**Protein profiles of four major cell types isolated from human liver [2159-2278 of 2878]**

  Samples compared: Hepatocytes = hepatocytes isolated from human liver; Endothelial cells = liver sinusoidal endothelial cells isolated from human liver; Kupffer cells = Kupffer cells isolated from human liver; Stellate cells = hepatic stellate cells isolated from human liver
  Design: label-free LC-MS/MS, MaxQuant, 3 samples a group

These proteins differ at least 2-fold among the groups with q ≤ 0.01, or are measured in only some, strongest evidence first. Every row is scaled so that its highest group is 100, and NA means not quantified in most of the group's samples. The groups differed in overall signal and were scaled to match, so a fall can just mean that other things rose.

{"Gene name": "TPT1", "Name": "Translationally-controlled tumor protein", "Hepatocytes": 25, "Endothelial cells": 100, "Kupffer cells": 46, "Stellate cells": 90}
{"Gene name": "DDX10", "Name": "Probable ATP-dependent RNA helicase DDX10", "Hepatocytes": "NA", "Endothelial cells": 100, "Kupffer cells": 15, "Stellate cells": 48}
{"Gene name": "MT-ND4", "Name": "NADH-ubiquinone oxidoreductase chain 4", "Hepatocytes": 100, "Endothelial cells": 19, "Kupffer cells": 37, "Stellate cells": 21}
{"Gene name": "HGS", "Name": "Hepatocyte growth factor-regulated tyrosine kinase substrate", "Hepatocytes": 28, "Endothelial cells": 98, "Kupffer cells": 26, "Stellate cells": 100}
{"Gene name": "VPS35L", "Name": "VPS35 endosomal protein-sorting factor-like", "Hepatocytes": 22, "Endothelial cells": 30, "Kupffer cells": 100, "Stellate cells": 53}
{"Gene name": "AHCY", "Name": "Adenosylhomocysteinase", "Hepatocytes": 100, "Endothelial cells": 31, "Kupffer cells": 26, "Stellate cells": 19}
{"Gene name": "GDI1", "Name": "Rab GDP dissociation inhibitor alpha", "Hepatocytes": 15, "Endothelial cells": 64, "Kupffer cells": 58, "Stellate cells": 100}
{"Gene name": "UGGT1", "Name": "UDP-glucose:glycoprotein glucosyltransferase 1", "Hepatocytes": 100, "Endothelial cells": 26, "Kupffer cells": 73, "Stellate cells": 44}
{"Gene name": "PODXL", "Name": "Podocalyxin", "Hepatocytes": "NA", "Endothelial cells": 100, "Kupffer cells": 12, "Stellate cells": 32}
{"Gene name": "CMAS", "Name": "N-acylneuraminate cytidylyltransferase", "Hepatocytes": 100, "Endothelial cells": 20, "Kupffer cells": 53, "Stellate cells": 48}
{"Gene name": "GTF3C4", "Name": "General transcription factor 3C polypeptide 4", "Hepatocytes": 34, "Endothelial cells": 83, "Kupffer cells": 100, "Stellate cells": 17}
{"Gene name": "PLEKHO2", "Name": "Pleckstrin homology domain-containing family O member 2", "Hepatocytes": "NA", "Endothelial cells": 31, "Kupffer cells": 100, "Stellate cells": 20}
{"Gene name": "CKAP5", "Name": "Cytoskeleton-associated protein 5", "Hepatocytes": 25, "Endothelial cells": 100, "Kupffer cells": 50, "Stellate cells": 94}
{"Gene name": "COX20", "Name": "Cytochrome c oxidase assembly protein COX20, mitochondrial", "Hepatocytes": 100, "Endothelial cells": 20, "Kupffer cells": 36, "Stellate cells": 31}
{"Gene name": "EFL1", "Name": "Elongation factor-like GTPase 1", "Hepatocytes": 16, "Endothelial cells": 88, "Kupffer cells": 38, "Stellate cells": 100}
{"Gene name": "LGALS3BP", "Name": "Galectin-3-binding protein", "Hepatocytes": 77, "Endothelial cells": 17, "Kupffer cells": 100, "Stellate cells": 88}
{"Gene name": "AHCYL1", "Name": "S-adenosylhomocysteine hydrolase-like protein 1", "Hepatocytes": 20, "Endothelial cells": 49, "Kupffer cells": 59, "Stellate cells": 100}
{"Gene name": "PTTG1IP", "Name": "Pituitary tumor-transforming gene 1 protein-interacting protein", "Hepatocytes": 16, "Endothelial cells": 32, "Kupffer cells": 57, "Stellate cells": 100}
{"Gene name": "SERPINF2", "Name": "Alpha-2-antiplasmin", "Hepatocytes": 100, "Endothelial cells": "NA", "Kupffer cells": 12, "Stellate cells": "NA"}
{"Gene name": "FUBP1", "Name": "Far upstream element-binding protein 1", "Hepatocytes": 25, "Endothelial cells": 100, "Kupffer cells": 83, "Stellate cells": 57}
{"Gene name": "CHPF", "Name": "Chondroitin sulfate synthase 2", "Hepatocytes": 13, "Endothelial cells": 20, "Kupffer cells": "NA", "Stellate cells": 100}
{"Gene name": "ZNF512", "Name": "Zinc finger protein 512", "Hepatocytes": 16, "Endothelial cells": 80, "Kupffer cells": 100, "Stellate cells": 45}
{"Gene name": "LMF2", "Name": "Lipase maturation factor 2", "Hepatocytes": 68, "Endothelial cells": 44, "Kupffer cells": 21, "Stellate cells": 100}
{"Gene name": "GANAB", "Name": "Neutral alpha-glucosidase AB", "Hepatocytes": 100, "Endothelial cells": 28, "Kupffer cells": 36, "Stellate cells": 48}
{"Gene name": "GOLM1", "Name": "Golgi membrane protein 1", "Hepatocytes": 22, "Endothelial cells": 76, "Kupffer cells": 21, "Stellate cells": 100}
{"Gene name": "AMFR", "Name": "E3 ubiquitin-protein ligase AMFR", "Hepatocytes": 100, "Endothelial cells": 21, "Kupffer cells": "NA", "Stellate cells": 29}
{"Gene name": "PGAM5", "Name": "Serine/threonine-protein phosphatase PGAM5, mitochondrial", "Hepatocytes": 100, "Endothelial cells": 29, "Kupffer cells": 30, "Stellate cells": 23}
{"Gene name": "RBFOX2", "Name": "RNA binding protein fox-1 homolog 2", "Hepatocytes": 18, "Endothelial cells": 94, "Kupffer cells": "NA", "Stellate cells": 100}
{"Gene name": "CDC37", "Name": "Hsp90 co-chaperone Cdc37", "Hepatocytes": 19, "Endothelial cells": 100, "Kupffer cells": 63, "Stellate cells": 46}
{"Gene name": "PDXDC1", "Name": "Pyridoxal-dependent decarboxylase domain-containing protein 1", "Hepatocytes": 100, "Endothelial cells": 28, "Kupffer cells": 17, "Stellate cells": 27}
{"Gene name": "SUN2", "Name": "SUN domain-containing protein 2", "Hepatocytes": 26, "Endothelial cells": 32, "Kupffer cells": 100, "Stellate cells": 26}
{"Gene name": "CLCC1", "Name": "Chloride channel CLIC-like protein 1", "Hepatocytes": 100, "Endothelial cells": 14, "Kupffer cells": 41, "Stellate cells": 63}
{"Gene name": "MARCHF5", "Name": "E3 ubiquitin-protein ligase MARCHF5", "Hepatocytes": 100, "Endothelial cells": 25, "Kupffer cells": 22, "Stellate cells": 44}
{"Gene name": "UBQLN2", "Name": "Ubiquilin-2", "Hepatocytes": "NA", "Endothelial cells": 100, "Kupffer cells": 19, "Stellate cells": 47}
{"Gene name": "P4HA3", "Name": "Prolyl 4-hydroxylase subunit alpha-3", "Hepatocytes": "NA", "Endothelial cells": 11, "Kupffer cells": "NA", "Stellate cells": 100}
{"Gene name": "RELA", "Name": "Transcription factor p65", "Hepatocytes": 21, "Endothelial cells": 100, "Kupffer cells": 45, "Stellate cells": 52}
{"Gene name": "SH3PXD2A", "Name": "SH3 and PX domain-containing protein 2A", "Hepatocytes": "NA", "Endothelial cells": 15, "Kupffer cells": "NA", "Stellate cells": 100}
{"Gene name": "NDUFA7", "Name": "NADH dehydrogenase [ubiquinone] 1 alpha subcomplex subunit 7", "Hepatocytes": 100, "Endothelial cells": 17, "Kupffer cells": 29, "Stellate cells": 18}
{"Gene name": "EEFSEC", "Name": "Selenocysteine-specific elongation factor", "Hepatocytes": 100, "Endothelial cells": 53, "Kupffer cells": 69, "Stellate cells": 21}
{"Gene name": "AP3D1", "Name": "AP-3 complex subunit delta-1", "Hepatocytes": 21, "Endothelial cells": 53, "Kupffer cells": 46, "Stellate cells": 100}
{"Gene name": "CLPTM1", "Name": "Putative lipid scramblase CLPTM1", "Hepatocytes": 100, "Endothelial cells": 41, "Kupffer cells": 24, "Stellate cells": 66}
{"Gene name": "CCN2", "Name": "CCN family member 2", "Hepatocytes": "NA", "Endothelial cells": 15, "Kupffer cells": "NA", "Stellate cells": 100}
{"Gene name": "CMTM7", "Name": "CKLF-like MARVEL transmembrane domain-containing protein 7", "Hepatocytes": "NA", "Endothelial cells": 15, "Kupffer cells": 100, "Stellate cells": "NA"}
{"Gene name": "FRYL", "Name": "Protein furry homolog-like", "Hepatocytes": "NA", "Endothelial cells": 100, "Kupffer cells": 60, "Stellate cells": 33}
{"Gene name": "QARS1", "Name": "Glutamine--tRNA ligase", "Hepatocytes": 53, "Endothelial cells": 100, "Kupffer cells": 24, "Stellate cells": 94}
{"Gene name": "CUL2", "Name": "Cullin-2", "Hepatocytes": 18, "Endothelial cells": 100, "Kupffer cells": 16, "Stellate cells": 54}
{"Gene name": "MOGS", "Name": "Mannosyl-oligosaccharide glucosidase", "Hepatocytes": 100, "Endothelial cells": 23, "Kupffer cells": 31, "Stellate cells": 34}
{"Gene name": "NSF", "Name": "Vesicle-fusing ATPase", "Hepatocytes": 45, "Endothelial cells": 28, "Kupffer cells": 100, "Stellate cells": 80}
{"Gene name": "XAB2", "Name": "Pre-mRNA-splicing factor SYF1", "Hepatocytes": 24, "Endothelial cells": 84, "Kupffer cells": 100, "Stellate cells": 19}
{"Gene name": "SQSTM1", "Name": "Sequestosome-1", "Hepatocytes": 22, "Endothelial cells": 30, "Kupffer cells": 15, "Stellate cells": 100}
{"Gene name": "PDIA5", "Name": "Protein disulfide-isomerase A5", "Hepatocytes": 100, "Endothelial cells": 17, "Kupffer cells": 17, "Stellate cells": 20}
{"Gene name": "PIK3R4", "Name": "Phosphoinositide 3-kinase regulatory subunit 4", "Hepatocytes": 21, "Endothelial cells": 68, "Kupffer cells": 100, "Stellate cells": 33}
{"Gene name": "PEX13", "Name": "Peroxisomal membrane protein PEX13", "Hepatocytes": 100, "Endothelial cells": 41, "Kupffer cells": 17, "Stellate cells": 96}
{"Gene name": "DAPK3", "Name": "Death-associated protein kinase 3", "Hepatocytes": "NA", "Endothelial cells": 27, "Kupffer cells": 17, "Stellate cells": 100}
{"Gene name": "ACTR3", "Name": "Actin-related protein 3", "Hepatocytes": 22, "Endothelial cells": 44, "Kupffer cells": 100, "Stellate cells": 67}
{"Gene name": "SLC25A12", "Name": "Electrogenic aspartate/glutamate antiporter SLC25A12, mitochondrial", "Hepatocytes": "NA", "Endothelial cells": 28, "Kupffer cells": 100, "Stellate cells": 56}
{"Gene name": "PPP2R2A", "Name": "Serine/threonine-protein phosphatase 2A 55 kDa regulatory subunit B alpha isoform", "Hepatocytes": 26, "Endothelial cells": 100, "Kupffer cells": 22, "Stellate cells": 65}
{"Gene name": "MIX23", "Name": "Protein MIX23", "Hepatocytes": 100, "Endothelial cells": 17, "Kupffer cells": 61, "Stellate cells": 28}
{"Gene name": "LRCH4", "Name": "Leucine-rich repeat and calponin homology domain-containing protein 4", "Hepatocytes": "NA", "Endothelial cells": 18, "Kupffer cells": 100, "Stellate cells": 27}
{"Gene name": "SPATS2L", "Name": "SPATS2-like protein", "Hepatocytes": 100, "Endothelial cells": 66, "Kupffer cells": 22, "Stellate cells": 93}
{"Gene name": "EMP3", "Name": "Epithelial membrane protein 3", "Hepatocytes": "NA", "Endothelial cells": 37, "Kupffer cells": 37, "Stellate cells": 100}
{"Gene name": "PSMD4", "Name": "26S proteasome non-ATPase regulatory subunit 4", "Hepatocytes": 31, "Endothelial cells": 93, "Kupffer cells": 26, "Stellate cells": 100}
{"Gene name": "ASPH", "Name": "Aspartyl/asparaginyl beta-hydroxylase", "Hepatocytes": 64, "Endothelial cells": 44, "Kupffer cells": 23, "Stellate cells": 100}
{"Gene name": "TMEM33", "Name": "Transmembrane protein 33", "Hepatocytes": 100, "Endothelial cells": 29, "Kupffer cells": 29, "Stellate cells": 50}
{"Gene name": "CHPF2", "Name": "Chondroitin sulfate glucuronyltransferase", "Hepatocytes": "NA", "Endothelial cells": 42, "Kupffer cells": 14, "Stellate cells": 100}
{"Gene name": "GIGYF2", "Name": "GRB10-interacting GYF protein 2", "Hepatocytes": 82, "Endothelial cells": 100, "Kupffer cells": 20, "Stellate cells": 95}
{"Gene name": "HEBP1", "Name": "Heme-binding protein 1", "Hepatocytes": 100, "Endothelial cells": 18, "Kupffer cells": 35, "Stellate cells": 25}
{"Gene name": "NOC3L", "Name": "Nucleolar complex protein 3 homolog", "Hepatocytes": 45, "Endothelial cells": 100, "Kupffer cells": 16, "Stellate cells": 92}
{"Gene name": "PRKCSH", "Name": "Glucosidase 2 subunit beta", "Hepatocytes": 100, "Endothelial cells": 25, "Kupffer cells": 44, "Stellate cells": 48}
{"Gene name": "HCFC1", "Name": "Host cell factor 1", "Hepatocytes": 18, "Endothelial cells": 37, "Kupffer cells": 100, "Stellate cells": 23}
{"Gene name": "G6PD", "Name": "Glucose-6-phosphate 1-dehydrogenase", "Hepatocytes": "NA", "Endothelial cells": 94, "Kupffer cells": 25, "Stellate cells": 100}
{"Gene name": "PARS2", "Name": "Probable proline--tRNA ligase, mitochondrial", "Hepatocytes": 100, "Endothelial cells": "NA", "Kupffer cells": 38, "Stellate cells": 16}
{"Gene name": "TXNDC9", "Name": "Thioredoxin domain-containing protein 9", "Hepatocytes": "NA", "Endothelial cells": 100, "Kupffer cells": 14, "Stellate cells": 53}
{"Gene name": "ZFYVE26", "Name": "Zinc finger FYVE domain-containing protein 26", "Hepatocytes": "NA", "Endothelial cells": 19, "Kupffer cells": 100, "Stellate cells": 34}
{"Gene name": "SMARCA4", "Name": "SWI/SNF-related matrix-associated actin-dependent regulator of chromatin subfamily A member 4", "Hepatocytes": 16, "Endothelial cells": 100, "Kupffer cells": 51, "Stellate cells": 41}
{"Gene name": "ARF4", "Name": "ADP-ribosylation factor 4", "Hepatocytes": 44, "Endothelial cells": 46, "Kupffer cells": 22, "Stellate cells": 100}
{"Gene name": "PPP2R5E", "Name": "Serine/threonine-protein phosphatase 2A 56 kDa regulatory subunit epsilon isoform", "Hepatocytes": 22, "Endothelial cells": 100, "Kupffer cells": 36, "Stellate cells": 71}
{"Gene name": "TP53I3", "Name": "Quinone oxidoreductase PIG3", "Hepatocytes": "NA", "Endothelial cells": 87, "Kupffer cells": 17, "Stellate cells": 100}
{"Gene name": "SLC7A7", "Name": "Y+L amino acid transporter 1", "Hepatocytes": "NA", "Endothelial cells": 16, "Kupffer cells": 100, "Stellate cells": 17}
{"Gene name": "ATP2C1", "Name": "Calcium-transporting ATPase type 2C member 1", "Hepatocytes": "NA", "Endothelial cells": 26, "Kupffer cells": 13, "Stellate cells": 100}
{"Gene name": "GLB1", "Name": "Beta-galactosidase", "Hepatocytes": 100, "Endothelial cells": 26, "Kupffer cells": 75, "Stellate cells": 91}
{"Gene name": "PARK7", "Name": "Parkinson disease protein 7", "Hepatocytes": 100, "Endothelial cells": 39, "Kupffer cells": 38, "Stellate cells": 21}
{"Gene name": "TIMM10B", "Name": "Mitochondrial import inner membrane translocase subunit Tim10 B", "Hepatocytes": 100, "Endothelial cells": 16, "Kupffer cells": 27, "Stellate cells": 17}
{"Gene name": "NOB1", "Name": "RNA-binding protein NOB1", "Hepatocytes": 16, "Endothelial cells": 100, "Kupffer cells": "NA", "Stellate cells": 29}
{"Gene name": "TXNL1", "Name": "Thioredoxin-like protein 1", "Hepatocytes": 20, "Endothelial cells": 100, "Kupffer cells": 38, "Stellate cells": 48}
{"Gene name": "PRDX5", "Name": "Peroxiredoxin-5, mitochondrial", "Hepatocytes": 100, "Endothelial cells": 25, "Kupffer cells": 61, "Stellate cells": 38}
{"Gene name": "THOC6", "Name": "THO complex subunit 6", "Hepatocytes": 20, "Endothelial cells": 18, "Kupffer cells": 100, "Stellate cells": 34}
{"Gene name": "PLD1", "Name": "Phospholipase D1", "Hepatocytes": 17, "Endothelial cells": 57, "Kupffer cells": 100, "Stellate cells": "NA"}
{"Gene name": "MYO1C", "Name": "Unconventional myosin-Ic", "Hepatocytes": 20, "Endothelial cells": 79, "Kupffer cells": 32, "Stellate cells": 100}
{"Gene name": "EIF2AK4", "Name": "eIF-2-alpha kinase GCN2", "Hepatocytes": "NA", "Endothelial cells": 94, "Kupffer cells": 20, "Stellate cells": 100}
{"Gene name": "ADAM10", "Name": "Disintegrin and metalloproteinase domain-containing protein 10", "Hepatocytes": 24, "Endothelial cells": 100, "Kupffer cells": 87, "Stellate cells": 98}
{"Gene name": "CPSF2", "Name": "Cleavage and polyadenylation specificity factor subunit 2", "Hepatocytes": 49, "Endothelial cells": 67, "Kupffer cells": 100, "Stellate cells": 20}
{"Gene name": "OPA1", "Name": "Dynamin-like GTPase OPA1, mitochondrial", "Hepatocytes": 100, "Endothelial cells": 22, "Kupffer cells": 66, "Stellate cells": 35}
{"Gene name": "LTBP2", "Name": "Latent-transforming growth factor beta-binding protein 2", "Hepatocytes": "NA", "Endothelial cells": 19, "Kupffer cells": "NA", "Stellate cells": 100}
{"Gene name": "BRD4", "Name": "Bromodomain-containing protein 4", "Hepatocytes": 34, "Endothelial cells": 82, "Kupffer cells": 100, "Stellate cells": 17}
{"Gene name": "GLO1", "Name": "Lactoylglutathione lyase", "Hepatocytes": 100, "Endothelial cells": 59, "Kupffer cells": 30, "Stellate cells": 18}
{"Gene name": "SSB", "Name": "Lupus La protein", "Hepatocytes": 23, "Endothelial cells": 100, "Kupffer cells": 68, "Stellate cells": 79}
{"Gene name": "CARS1", "Name": "Cysteine--tRNA ligase, cytoplasmic", "Hepatocytes": 21, "Endothelial cells": 59, "Kupffer cells": 27, "Stellate cells": 100}
{"Gene name": "MT-ND1", "Name": "NADH-ubiquinone oxidoreductase chain 1", "Hepatocytes": 100, "Endothelial cells": 24, "Kupffer cells": 25, "Stellate cells": 26}
{"Gene name": "GPD1L", "Name": "Glycerol-3-phosphate dehydrogenase 1-like protein", "Hepatocytes": "NA", "Endothelial cells": 20, "Kupffer cells": 100, "Stellate cells": 17}
{"Gene name": "KDELR2", "Name": "ER lumen protein-retaining receptor 2", "Hepatocytes": 32, "Endothelial cells": 21, "Kupffer cells": 19, "Stellate cells": 100}
{"Gene name": "MTX1", "Name": "Metaxin-1", "Hepatocytes": 100, "Endothelial cells": 22, "Kupffer cells": 22, "Stellate cells": 42}
{"Gene name": "PSMB7", "Name": "Proteasome subunit beta type-7", "Hepatocytes": 90, "Endothelial cells": 100, "Kupffer cells": 27, "Stellate cells": 100}
{"Gene name": "EBNA1BP2", "Name": "Probable rRNA-processing protein EBP2", "Hepatocytes": 18, "Endothelial cells": 78, "Kupffer cells": 85, "Stellate cells": 100}
{"Gene name": "RAP2B", "Name": "Ras-related protein Rap-2b", "Hepatocytes": 19, "Endothelial cells": 30, "Kupffer cells": 100, "Stellate cells": 32}
{"Gene name": "CHST13", "Name": "Carbohydrate sulfotransferase 13", "Hepatocytes": 100, "Endothelial cells": "NA", "Kupffer cells": 16, "Stellate cells": "NA"}
{"Gene name": "MACF1", "Name": "Microtubule actin crosslinking factor 1", "Hepatocytes": 32, "Endothelial cells": 84, "Kupffer cells": 31, "Stellate cells": 100}
{"Gene name": "NDUFA11", "Name": "NADH dehydrogenase [ubiquinone] 1 alpha subcomplex subunit 11", "Hepatocytes": 100, "Endothelial cells": 21, "Kupffer cells": 73, "Stellate cells": 18}
{"Gene name": "DAD1", "Name": "Dolichyl-diphosphooligosaccharide--protein glycosyltransferase subunit DAD1", "Hepatocytes": 100, "Endothelial cells": 26, "Kupffer cells": 35, "Stellate cells": 48}
{"Gene name": "PLPP6", "Name": "Polyisoprenoid diphosphate/phosphate phosphohydrolase PLPP6", "Hepatocytes": 100, "Endothelial cells": 17, "Kupffer cells": "NA", "Stellate cells": 17}
{"Gene name": "COPS7A", "Name": "COP9 signalosome complex subunit 7a", "Hepatocytes": 24, "Endothelial cells": 100, "Kupffer cells": 22, "Stellate cells": 82}
{"Gene name": "COPS8", "Name": "COP9 signalosome complex subunit 8", "Hepatocytes": 45, "Endothelial cells": 100, "Kupffer cells": 19, "Stellate cells": 50}
{"Gene name": "STAT1", "Name": "Signal transducer and activator of transcription 1-alpha/beta", "Hepatocytes": 27, "Endothelial cells": 28, "Kupffer cells": 60, "Stellate cells": 100}
{"Gene name": "G3BP1", "Name": "Ras GTPase-activating protein-binding protein 1", "Hepatocytes": 55, "Endothelial cells": 100, "Kupffer cells": 22, "Stellate cells": 87}
{"Gene name": "CTNND1", "Name": "Catenin delta-1", "Hepatocytes": 100, "Endothelial cells": 41, "Kupffer cells": 27, "Stellate cells": 40}
{"Gene name": "PAK2", "Name": "Serine/threonine-protein kinase PAK 2", "Hepatocytes": 25, "Endothelial cells": 69, "Kupffer cells": 100, "Stellate cells": 43}
{"Gene name": "MYL6", "Name": "Myosin light polypeptide 6", "Hepatocytes": 29, "Endothelial cells": 25, "Kupffer cells": 60, "Stellate cells": 100}
{"Gene name": "SEC11A", "Name": "Signal peptidase complex catalytic subunit SEC11A", "Hepatocytes": 100, "Endothelial cells": 22, "Kupffer cells": 41, "Stellate cells": 66}
{"Gene name": "SET/SETSIP", "Name": "Protein SET", "Hepatocytes": 19, "Endothelial cells": 100, "Kupffer cells": 97, "Stellate cells": 82}
{"Gene name": "LIPA", "Name": "Lysosomal acid lipase/cholesteryl ester hydrolase", "Hepatocytes": 20, "Endothelial cells": 31, "Kupffer cells": 100, "Stellate cells": 19}